== Proteome of human U251 glioblastoma cells over three weeks of continuous temozolomide exposure [1-148 of 1189] ==

Temozolomide is an oral alkylating agent used as standard chemotherapy for glioblastoma; it kills cells mainly by methylating guanine in DNA. In this culture model, U251 glioblastoma cells are kept under a clinically relevant dose without interruption. The population passes through a drug-tolerant phase, and within about three weeks a resistant population emerges that proliferates like untreated cells. Whole-cell lysates were taken before treatment and after 3, 6, 10, 13 and 21 days.

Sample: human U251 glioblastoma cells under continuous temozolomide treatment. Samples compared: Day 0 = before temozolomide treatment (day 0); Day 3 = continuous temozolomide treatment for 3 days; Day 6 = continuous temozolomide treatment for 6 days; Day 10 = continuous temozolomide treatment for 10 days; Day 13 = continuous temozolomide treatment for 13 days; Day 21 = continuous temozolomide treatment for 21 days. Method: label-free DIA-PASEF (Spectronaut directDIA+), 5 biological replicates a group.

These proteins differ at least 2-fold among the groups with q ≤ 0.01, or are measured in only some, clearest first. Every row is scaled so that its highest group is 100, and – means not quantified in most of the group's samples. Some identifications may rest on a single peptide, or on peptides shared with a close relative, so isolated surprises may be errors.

GFAP (Glial fibrillary acidic protein): Day 0 = 100, Day 3 = 89, Day 6 = 33, Day 10 = 20, Day 13 = 27, Day 21 = 4; SCD (Stearoyl-CoA desaturase): Day 0 = 100, Day 3 = 23, Day 6 = 8, Day 10 = 13, Day 13 = 24, Day 21 = 53; SLC27A3 (Long-chain fatty acid transport protein 3): Day 0 = 45, Day 3 = 80, Day 6 = 100, Day 10 = 53, Day 13 = 45, Day 21 = 14; FDFT1 (Squalene synthase): Day 0 = 100, Day 3 = 24, Day 6 = 16, Day 10 = 31, Day 13 = 37, Day 21 = 55; TMEM100 (Transmembrane protein 100): Day 0 = 100, Day 3 = 44, Day 6 = 8, Day 10 = 2, Day 13 = 7, Day 21 = 14; CALB2 (Calretinin): Day 0 = 28, Day 3 = 26, Day 6 = 21, Day 10 = 56, Day 13 = 100, Day 21 = 11; THBS1 (Thrombospondin-1): Day 0 = 18, Day 3 = 22, Day 6 = 29, Day 10 = 34, Day 13 = 24, Day 21 = 100; PDCD4 (Programmed cell death protein 4): Day 0 = 100, Day 3 = 35, Day 6 = 14, Day 10 = 30, Day 13 = 67, Day 21 = 17; ENC1 (Ectoderm-neural cortex protein 1): Day 0 = 62, Day 3 = 25, Day 6 = 18, Day 10 = 32, Day 13 = 41, Day 21 = 100; PTPRZ1 (Receptor-type tyrosine-protein phosphatase zeta): Day 0 = 66, Day 3 = 30, Day 6 = 15, Day 10 = 44, Day 13 = 100, Day 21 = 20; SFN (14-3-3 protein sigma): Day 0 = 29, Day 3 = 88, Day 6 = 100, Day 10 = 85, Day 13 = 60, Day 21 = 55; NEBL (Nebulette): Day 0 = 54, Day 3 = 100, Day 6 = 74, Day 10 = 32, Day 13 = 31, Day 21 = 18; FADS2 (Acyl-CoA 6-desaturase): Day 0 = 100, Day 3 = 26, Day 6 = 17, Day 10 = 21, Day 13 = 19, Day 21 = 18; PHLDA2 (Pleckstrin homology-like domain family A member 2): Day 0 = 8, Day 3 = 43, Day 6 = 100, Day 10 = 67, Day 13 = 35, Day 21 = 32; BASP1 (Brain acid soluble protein 1): Day 0 = 11, Day 3 = 22, Day 6 = 65, Day 10 = 100, Day 13 = 71, Day 21 = 40; HMGCS1 (Hydroxymethylglutaryl-CoA synthase, cytoplasmic): Day 0 = 100, Day 3 = 33, Day 6 = 32, Day 10 = 50, Day 13 = 49, Day 21 = 86; ACSF2 (Medium-chain acyl-CoA ligase ACSF2, mitochondrial): Day 0 = 48, Day 3 = 91, Day 6 = 100, Day 10 = 86, Day 13 = 93, Day 21 = 33; GSN (Gelsolin): Day 0 = 46, Day 3 = 84, Day 6 = 97, Day 10 = 90, Day 13 = 100, Day 21 = 32; CRAT (Carnitine O-acetyltransferase): Day 0 = 64, Day 3 = 78, Day 6 = 100, Day 10 = 75, Day 13 = 75, Day 21 = 34; SPRY4 (Protein sprouty homolog 4): Day 0 = 18, Day 3 = 39, Day 6 = 100, Day 10 = 71, Day 13 = 35, Day 21 = 74.
DOCK10 (Dedicator of cytokinesis protein 10): Day 0 = 100, Day 3 = 56, Day 6 = 38, Day 10 = 30, Day 13 = 33, Day 21 = 20; NDUFA12 (NADH dehydrogenase [ubiquinone] 1 alpha subcomplex subunit 12): Day 0 = 64, Day 3 = 76, Day 6 = 100, Day 10 = 64, Day 13 = 48, Day 21 = 25; TXNIP (Thioredoxin-interacting protein): Day 0 = 79, Day 3 = 100, Day 6 = 64, Day 10 = 55, Day 13 = 74, Day 21 = 17; ARSA (Arylsulfatase A): Day 0 = 38, Day 3 = 70, Day 6 = 100, Day 10 = 84, Day 13 = 84, Day 21 = 24; GNB1 (Guanine nucleotide-binding protein G(I)/G(S)/G(T) subunit beta-1): Day 0 = 100, Day 3 = 68, Day 6 = 6, Day 10 = 33, Day 13 = 76, Day 21 = 82; SERINC5 (Serine incorporator 5): Day 0 = 100, Day 3 = 63, Day 6 = 6, Day 10 = 16, Day 13 = 63, Day 21 = 82; SERPINH1 (Serpin H1): Day 0 = 35, Day 3 = 55, Day 6 = 100, Day 10 = 72, Day 13 = 46, Day 21 = 28; CAPS (Calcyphosin): Day 0 = 100, Day 3 = 64, Day 6 = 37, Day 10 = 29, Day 13 = 34, Day 21 = 32; SH3PXD2A (SH3 and PX domain-containing protein 2A): Day 0 = 15, Day 3 = 65, Day 6 = 100, Day 10 = 49, Day 13 = 34, Day 21 = 17; RGS20 (Regulator of G-protein signaling 20): Day 0 = 100, Day 3 = 45, Day 6 = 29, Day 10 = 40, Day 13 = 51, Day 21 = 81; NAB2 (NGFI-A-binding protein 2): Day 0 = 29, Day 3 = 68, Day 6 = 100, Day 10 = 58, Day 13 = 52, Day 21 = 43; MT-CO2 (Cytochrome c oxidase subunit 2): Day 0 = 42, Day 3 = 66, Day 6 = 100, Day 10 = 47, Day 13 = 31, Day 21 = 17; LAMB2 (Laminin subunit beta-2): Day 0 = 100, Day 3 = 81, Day 6 = 58, Day 10 = 61, Day 13 = 83, Day 21 = 36; IGFBP2 (Insulin-like growth factor-binding protein 2): Day 0 = 100, Day 3 = 50, Day 6 = 18, Day 10 = 45, Day 13 = 63, Day 21 = 71; PHLDB2 (Pleckstrin homology-like domain family B member 2): Day 0 = 22, Day 3 = 38, Day 6 = 90, Day 10 = 100, Day 13 = 74, Day 21 = 48; LSM7 (U6 snRNA-associated Sm-like protein LSm7): Day 0 = 66, Day 3 = 29, Day 6 = 6, Day 10 = 20, Day 13 = 52, Day 21 = 100; SIAE (Sialate O-acetylesterase): Day 0 = 50, Day 3 = 63, Day 6 = 84, Day 10 = 79, Day 13 = 100, Day 21 = 30; NDUFA7 (NADH dehydrogenase [ubiquinone] 1 alpha subcomplex subunit 7): Day 0 = 83, Day 3 = 86, Day 6 = 100, Day 10 = 77, Day 13 = 65, Day 21 = 24; MAN2B1 (Lysosomal alpha-mannosidase): Day 0 = 42, Day 3 = 63, Day 6 = 100, Day 10 = 80, Day 13 = 68, Day 21 = 41; HLA-B (HLA class I histocompatibility antigen, B alpha chain): Day 0 = 23, Day 3 = 55, Day 6 = 97, Day 10 = 100, Day 13 = 72, Day 21 = 46.
GAA (Lysosomal alpha-glucosidase): Day 0 = 49, Day 3 = 72, Day 6 = 69, Day 10 = 64, Day 13 = 100, Day 21 = 40; NT5E (5'-nucleotidase): Day 0 = 28, Day 3 = 37, Day 6 = 89, Day 10 = 100, Day 13 = 63, Day 21 = 74; FCGRT (IgG receptor FcRn large subunit p51): Day 0 = 48, Day 3 = 100, Day 6 = 71, Day 10 = 72, Day 13 = 86, Day 21 = 23; CDKN1B (Cyclin-dependent kinase inhibitor 1B): Day 0 = 69, Day 3 = 34, Day 6 = 26, Day 10 = 54, Day 13 = 100, Day 21 = 26; SLC25A43 (Solute carrier family 25 member 43): Day 0 = 49, Day 3 = 59, Day 6 = 100, Day 10 = 58, Day 13 = 48, Day 21 = 22; ECM1 (Extracellular matrix protein 1): Day 0 = 36, Day 3 = 99, Day 6 = 100, Day 10 = 71, Day 13 = 52, Day 21 = 30; ITGA7 (Integrin alpha-7): Day 0 = 45, Day 3 = 75, Day 6 = 100, Day 10 = 75, Day 13 = 68, Day 21 = 37; CPA4 (Carboxypeptidase A4): Day 0 = –, Day 3 = 22, Day 6 = 75, Day 10 = 100, Day 13 = 50, Day 21 = 76; AK3 (GTP:AMP phosphotransferase AK3, mitochondrial): Day 0 = 45, Day 3 = 66, Day 6 = 100, Day 10 = 85, Day 13 = 74, Day 21 = 42; LSM3 (U6 snRNA-associated Sm-like protein LSm3): Day 0 = 45, Day 3 = 13, Day 6 = 4, Day 10 = 8, Day 13 = 24, Day 21 = 100; RRM2 (Ribonucleoside-diphosphate reductase subunit M2): Day 0 = 37, Day 3 = 100, Day 6 = 89, Day 10 = 59, Day 13 = 41, Day 21 = 70; FAR1 (Fatty acyl-CoA reductase 1): Day 0 = 100, Day 3 = 47, Day 6 = 28, Day 10 = 38, Day 13 = 38, Day 21 = 60; MRFAP1 (MORF4 family-associated protein 1): Day 0 = 54, Day 3 = 33, Day 6 = 13, Day 10 = 26, Day 13 = 59, Day 21 = 100; ARHGEF6 (Rho guanine nucleotide exchange factor 6): Day 0 = 100, Day 3 = 67, Day 6 = 17, Day 10 = 46, Day 13 = 96, Day 21 = 60; OPLAH (5-oxoprolinase): Day 0 = 71, Day 3 = 100, Day 6 = 60, Day 10 = 54, Day 13 = 66, Day 21 = 27; CERCAM (Inactive glycosyltransferase 25 family member 3): Day 0 = 14, Day 3 = 16, Day 6 = 100, Day 10 = 9, Day 13 = 12, Day 21 = 7; SMTN (Smoothelin): Day 0 = 31, Day 3 = 70, Day 6 = 100, Day 10 = 76, Day 13 = 55, Day 21 = 66; ITPRIP (Inositol 1,4,5-trisphosphate receptor-interacting protein): Day 0 = 30, Day 3 = 65, Day 6 = 100, Day 10 = 73, Day 13 = 50, Day 21 = 46; EDIL3 (EGF-like repeat and discoidin I-like domain-containing protein 3): Day 0 = 38, Day 3 = 38, Day 6 = 72, Day 10 = 92, Day 13 = 100, Day 21 = 46; FLYWCH1 (FLYWCH-type zinc finger-containing protein 1): Day 0 = 21, Day 3 = 51, Day 6 = 100, Day 10 = 76, Day 13 = 27, Day 21 = 6.
IGFBP7 (Insulin-like growth factor-binding protein 7): Day 0 = 52, Day 3 = 92, Day 6 = 100, Day 10 = 72, Day 13 = 69, Day 21 = 35; MMADHC (Cobalamin trafficking protein CblD): Day 0 = 60, Day 3 = 24, Day 6 = 12, Day 10 = 22, Day 13 = 50, Day 21 = 100; FHIP2B (FHF complex subunit HOOK-interacting protein 2B): Day 0 = 100, Day 3 = 92, Day 6 = 18, Day 10 = 59, Day 13 = 83, Day 21 = 81; SLC25A35 (Solute carrier family 25 member 35): Day 0 = 32, Day 3 = 55, Day 6 = 100, Day 10 = 75, Day 13 = 53, Day 21 = 14; TP73 (Tumor protein p73): Day 0 = 31, Day 3 = 79, Day 6 = 100, Day 10 = 53, Day 13 = 25, Day 21 = 32; GNG7 (Guanine nucleotide-binding protein G(I)/G(S)/G(O) subunit gamma-7): Day 0 = 66, Day 3 = 85, Day 6 = 79, Day 10 = 67, Day 13 = 100, Day 21 = 22; ABHD5 (1-acylglycerol-3-phosphate O-acyltransferase ABHD5): Day 0 = 18, Day 3 = 49, Day 6 = 100, Day 10 = 74, Day 13 = 43, Day 21 = 54; ZFP36L1 (mRNA decay activator protein ZFP36L1): Day 0 = 100, Day 3 = 51, Day 6 = 28, Day 10 = 33, Day 13 = 59, Day 21 = 68; PTN (Pleiotrophin): Day 0 = 100, Day 3 = 50, Day 6 = 12, Day 10 = 39, Day 13 = 50, Day 21 = 54; EEF2K (Eukaryotic elongation factor 2 kinase): Day 0 = 100, Day 3 = 57, Day 6 = 28, Day 10 = 44, Day 13 = 60, Day 21 = 45; MMP14 (Matrix metalloproteinase-14): Day 0 = 55, Day 3 = 100, Day 6 = 96, Day 10 = 70, Day 13 = 72, Day 21 = 33; MAP2K6 (Dual specificity mitogen-activated protein kinase kinase 6): Day 0 = 84, Day 3 = 59, Day 6 = 30, Day 10 = 61, Day 13 = 100, Day 21 = 30; CDKN1A (Cyclin-dependent kinase inhibitor 1): Day 0 = 13, Day 3 = 37, Day 6 = 100, Day 10 = 61, Day 13 = 47, Day 21 = 35; ATAD2 (ATPase family AAA domain-containing protein 2): Day 0 = 100, Day 3 = 86, Day 6 = 43, Day 10 = 46, Day 13 = 59, Day 21 = 97; LHPP (Phospholysine phosphohistidine inorganic pyrophosphate phosphatase): Day 0 = 67, Day 3 = 97, Day 6 = 66, Day 10 = 64, Day 13 = 100, Day 21 = 28; CMTM6 (CKLF-like MARVEL transmembrane domain-containing protein 6): Day 0 = 21, Day 3 = 37, Day 6 = 100, Day 10 = 68, Day 13 = 38, Day 21 = 44; UBA7 (Ubiquitin-like modifier-activating enzyme 7): Day 0 = 41, Day 3 = 100, Day 6 = 96, Day 10 = 73, Day 13 = 75, Day 21 = 34; SORL1 (Sortilin-related receptor): Day 0 = 59, Day 3 = 48, Day 6 = 31, Day 10 = 76, Day 13 = 100, Day 21 = 37; DCLK1 (Serine/threonine-protein kinase DCLK1): Day 0 = 28, Day 3 = 73, Day 6 = 48, Day 10 = 55, Day 13 = 63, Day 21 = 100; NANS (N-acetylneuraminate-9-phosphate synthase): Day 0 = 31, Day 3 = 54, Day 6 = 100, Day 10 = 66, Day 13 = 48, Day 21 = 30.
COX6A1 (Cytochrome c oxidase subunit 6A1, mitochondrial): Day 0 = 27, Day 3 = 56, Day 6 = 100, Day 10 = 74, Day 13 = 33, Day 21 = 10; MYORG (Myogenesis-regulating glycosidase): Day 0 = 100, Day 3 = 67, Day 6 = 40, Day 10 = 39, Day 13 = 63, Day 21 = 26; JUN (Transcription factor Jun): Day 0 = 25, Day 3 = 59, Day 6 = 100, Day 10 = 76, Day 13 = 51, Day 21 = 49; ACAD10 (Acyl-CoA dehydrogenase family member 10): Day 0 = 42, Day 3 = 72, Day 6 = 100, Day 10 = 80, Day 13 = 70, Day 21 = 29; LRIG1 (Leucine-rich repeats and immunoglobulin-like domains protein 1): Day 0 = 100, Day 3 = 59, Day 6 = 35, Day 10 = 69, Day 13 = 100, Day 21 = 64; SIGIRR (Single Ig IL-1-related receptor): Day 0 = –, Day 3 = –, Day 6 = 100, Day 10 = 94, Day 13 = 5, Day 21 = –; STAT3 (Signal transducer and activator of transcription 3): Day 0 = 100, Day 3 = 61, Day 6 = 40, Day 10 = 62, Day 13 = 81, Day 21 = 57; RUNX2 (Runt-related transcription factor 2): Day 0 = 84, Day 3 = 41, Day 6 = 26, Day 10 = 18, Day 13 = 38, Day 21 = 100; PGM5 (Phosphoglucomutase-like protein 5): Day 0 = 100, Day 3 = 90, Day 6 = 47, Day 10 = 46, Day 13 = 61, Day 21 = 37; LRRC41 (Leucine-rich repeat-containing protein 41): Day 0 = 100, Day 3 = 58, Day 6 = 37, Day 10 = 56, Day 13 = 80, Day 21 = 65; NDUFV3 (NADH dehydrogenase [ubiquinone] flavoprotein 3, mitochondrial): Day 0 = 69, Day 3 = 86, Day 6 = 100, Day 10 = 85, Day 13 = 69, Day 21 = 40; RNASEL (2-5A-dependent ribonuclease): Day 0 = 50, Day 3 = 90, Day 6 = 100, Day 10 = 68, Day 13 = 61, Day 21 = 31; NOVA2 (RNA-binding protein Nova-2): Day 0 = 47, Day 3 = 90, Day 6 = 100, Day 10 = 93, Day 13 = 88, Day 21 = 30; ALDH1L2 (Mitochondrial 10-formyltetrahydrofolate dehydrogenase): Day 0 = 50, Day 3 = 100, Day 6 = 89, Day 10 = 55, Day 13 = 46, Day 21 = 35; S100A2 (Protein S100-A2): Day 0 = 21, Day 3 = 13, Day 6 = 31, Day 10 = 36, Day 13 = 36, Day 21 = 100; CDH11 (Cadherin-11): Day 0 = 42, Day 3 = 66, Day 6 = 100, Day 10 = 54, Day 13 = 37, Day 21 = 14; GPM6A (Neuronal membrane glycoprotein M6-a): Day 0 = 100, Day 3 = 54, Day 6 = 20, Day 10 = 45, Day 13 = 94, Day 21 = 44; BIRC5 (Baculoviral IAP repeat-containing protein 5): Day 0 = 62, Day 3 = 58, Day 6 = 6, Day 10 = 15, Day 13 = 46, Day 21 = 100; COX6C (Cytochrome c oxidase subunit 6C): Day 0 = 73, Day 3 = 76, Day 6 = 100, Day 10 = 76, Day 13 = 72, Day 21 = 37; CPE (Carboxypeptidase E): Day 0 = 19, Day 3 = 45, Day 6 = 100, Day 10 = 55, Day 13 = 64, Day 21 = 19.
NGFR (Tumor necrosis factor receptor superfamily member 16): Day 0 = 19, Day 3 = 22, Day 6 = 25, Day 10 = 100, Day 13 = 62, Day 21 = 67; TOP2A (DNA topoisomerase 2-alpha): Day 0 = 46, Day 3 = 78, Day 6 = 100, Day 10 = 67, Day 13 = 53, Day 21 = 68; THUMPD3 (tRNA (guanine(6)-N(2))-methyltransferase THUMP3): Day 0 = 82, Day 3 = 63, Day 6 = 23, Day 10 = 40, Day 13 = 73, Day 21 = 100; NDUFS7 (NADH dehydrogenase [ubiquinone] iron-sulfur protein 7, mitochondrial): Day 0 = 62, Day 3 = 75, Day 6 = 100, Day 10 = 71, Day 13 = 57, Day 21 = 38; GJA1 (Gap junction alpha-1 protein): Day 0 = 100, Day 3 = 50, Day 6 = 36, Day 10 = 69, Day 13 = 82, Day 21 = 89; WDR41 (WD repeat-containing protein 41): Day 0 = 92, Day 3 = 51, Day 6 = 19, Day 10 = 52, Day 13 = 76, Day 21 = 100; C15orf40 (UPF0235 protein C15orf40): Day 0 = 93, Day 3 = 59, Day 6 = 23, Day 10 = 53, Day 13 = 90, Day 21 = 100; CD274 (Programmed cell death 1 ligand 1): Day 0 = 26, Day 3 = 28, Day 6 = 87, Day 10 = 100, Day 13 = 86, Day 21 = 87; DSTN (Destrin): Day 0 = 96, Day 3 = 85, Day 6 = 17, Day 10 = 71, Day 13 = 100, Day 21 = 94; TMBIM1 (Protein lifeguard 3): Day 0 = 36, Day 3 = 81, Day 6 = 100, Day 10 = 65, Day 13 = 48, Day 21 = 30; BCAM (Basal cell adhesion molecule): Day 0 = 62, Day 3 = 100, Day 6 = 76, Day 10 = 60, Day 13 = 68, Day 21 = 41; SELENBP1 (Methanethiol oxidase): Day 0 = 41, Day 3 = 48, Day 6 = 34, Day 10 = 61, Day 13 = 100, Day 21 = 38; PLAU (Urokinase-type plasminogen activator): Day 0 = 20, Day 3 = 42, Day 6 = 100, Day 10 = 93, Day 13 = 52, Day 21 = 59; KLHL9 (Kelch-like protein 9): Day 0 = 100, Day 3 = 52, Day 6 = 31, Day 10 = 51, Day 13 = 64, Day 21 = 72; MPG (DNA-3-methyladenine glycosylase): Day 0 = 100, Day 3 = 60, Day 6 = 38, Day 10 = 52, Day 13 = 68, Day 21 = 50; GUSB (Beta-glucuronidase): Day 0 = 52, Day 3 = 74, Day 6 = 100, Day 10 = 73, Day 13 = 71, Day 21 = 37; AIF1L (Allograft inflammatory factor 1-like): Day 0 = 100, Day 3 = 76, Day 6 = 66, Day 10 = 67, Day 13 = 69, Day 21 = 36; RNF181 (E3 ubiquitin-protein ligase RNF181): Day 0 = 54, Day 3 = 29, Day 6 = 17, Day 10 = 22, Day 13 = 33, Day 21 = 100; GLG1 (Golgi apparatus protein 1): Day 0 = 100, Day 3 = 64, Day 6 = 24, Day 10 = 61, Day 13 = 80, Day 21 = 71; CD59 (CD59 glycoprotein): Day 0 = 100, Day 3 = 59, Day 6 = 13, Day 10 = 52, Day 13 = 87, Day 21 = 68.
CPQ (Carboxypeptidase Q): Day 0 = 61, Day 3 = 88, Day 6 = 100, Day 10 = 97, Day 13 = 87, Day 21 = 34; EPHB3 (Ephrin type-B receptor 3): Day 0 = 100, Day 3 = 70, Day 6 = 59, Day 10 = 50, Day 13 = 51, Day 21 = 36; CBS (Cystathionine beta-synthase): Day 0 = 74, Day 3 = 100, Day 6 = 63, Day 10 = 41, Day 13 = 43, Day 21 = 26; ALDH6A1 (Methylmalonate-semialdehyde/malonate-semialdehyde dehydrogenase [acylating], mitochondrial): Day 0 = 79, Day 3 = 83, Day 6 = 65, Day 10 = 68, Day 13 = 100, Day 21 = 37; METTL2A (tRNA N(3)-cytidine methyltransferase METTL2A): Day 0 = 45, Day 3 = 20, Day 6 = 13, Day 10 = 14, Day 13 = 26, Day 21 = 100; TPP1 (Tripeptidyl-peptidase 1): Day 0 = 44, Day 3 = 58, Day 6 = 100, Day 10 = 79, Day 13 = 62, Day 21 = 29; POLR2L (DNA-directed RNA polymerases I, II, and III subunit RPABC5): Day 0 = 89, Day 3 = 58, Day 6 = 18, Day 10 = 31, Day 13 = 68, Day 21 = 100; PCK2 (Phosphoenolpyruvate carboxykinase [GTP], mitochondrial): Day 0 = 70, Day 3 = 100, Day 6 = 96, Day 10 = 65, Day 13 = 62, Day 21 = 40; TRAF1 (TNF receptor-associated factor 1): Day 0 = 23, Day 3 = 36, Day 6 = 81, Day 10 = 86, Day 13 = 41, Day 21 = 100; SKP2 (S-phase kinase-associated protein 2): Day 0 = 74, Day 3 = 59, Day 6 = 27, Day 10 = 26, Day 13 = 39, Day 21 = 100; MICOS10 (MICOS complex subunit MIC10): Day 0 = 100, Day 3 = 66, Day 6 = 6, Day 10 = 40, Day 13 = 63, Day 21 = 99; POMP (Proteasome maturation protein): Day 0 = 58, Day 3 = 25, Day 6 = 26, Day 10 = 31, Day 13 = 51, Day 21 = 100; TUBB4A (Tubulin beta-4A chain): Day 0 = 55, Day 3 = 92, Day 6 = 100, Day 10 = 91, Day 13 = 76, Day 21 = 37; EMC6 (ER membrane protein complex subunit 6): Day 0 = 55, Day 3 = 39, Day 6 = 10, Day 10 = 22, Day 13 = 51, Day 21 = 100; NMNAT1 (Nicotinamide/nicotinic acid mononucleotide adenylyltransferase 1): Day 0 = 40, Day 3 = 61, Day 6 = 100, Day 10 = 77, Day 13 = 48, Day 21 = 38; CCNB1 (G2/mitotic-specific cyclin-B1): Day 0 = 40, Day 3 = 63, Day 6 = 100, Day 10 = 65, Day 13 = 47, Day 21 = 99; GLYATL2 (Glycine N-acyltransferase-like protein 2): Day 0 = 50, Day 3 = 42, Day 6 = 32, Day 10 = 54, Day 13 = 100, Day 21 = 26; ARPIN (Arpin): Day 0 = 53, Day 3 = 100, Day 6 = 88, Day 10 = 58, Day 13 = 67, Day 21 = 32; GNL3L (Guanine nucleotide-binding protein-like 3-like protein): Day 0 = 49, Day 3 = 42, Day 6 = 32, Day 10 = 43, Day 13 = 51, Day 21 = 100; TGFB2 (Transforming growth factor beta-2 proprotein): Day 0 = 71, Day 3 = 28, Day 6 = 23, Day 10 = 35, Day 13 = 45, Day 21 = 100.
ADA (Adenosine deaminase): Day 0 = 63, Day 3 = 61, Day 6 = 54, Day 10 = 76, Day 13 = 100, Day 21 = 41; MCAM (Cell surface glycoprotein MUC18): Day 0 = 54, Day 3 = 100, Day 6 = 98, Day 10 = 56, Day 13 = 58, Day 21 = 35; PBXIP1 (Pre-B-cell leukemia transcription factor-interacting protein 1): Day 0 = 76, Day 3 = 65, Day 6 = 79, Day 10 = 81, Day 13 = 100, Day 21 = 41; EIF4A2 (Eukaryotic initiation factor 4A-II): Day 0 = 78, Day 3 = 85, Day 6 = 78, Day 10 = 79, Day 13 = 100, Day 21 = 33; AXL (Tyrosine-protein kinase receptor UFO): Day 0 = 54, Day 3 = 43, Day 6 = 39, Day 10 = 51, Day 13 = 46, Day 21 = 100; P4HA2 (Prolyl 4-hydroxylase subunit alpha-2): Day 0 = 68, Day 3 = 45, Day 6 = 43, Day 10 = 60, Day 13 = 63, Day 21 = 100; TAPBPL (Tapasin-related protein): Day 0 = 32, Day 3 = 38, Day 6 = 99, Day 10 = 100, Day 13 = 60, Day 21 = 36; MVP (Major vault protein): Day 0 = 36, Day 3 = 39, Day 6 = 59, Day 10 = 93, Day 13 = 100, Day 21 = 44.

The astrocyte intermediate filament GFAP declines, from its peak before treatment to a small fraction of that level by day 21. Enzymes of cholesterol and fatty-acid synthesis (SCD, FDFT1, HMGCS1, FADS2) are highest before treatment and fall sharply by days 3–6; SCD, FDFT1 and HMGCS1 partly recover by day 21, while FADS2 stays low. Because the culture is under continuous selection, later time points may reflect outgrowth of surviving subpopulations as well as changes within individual cells.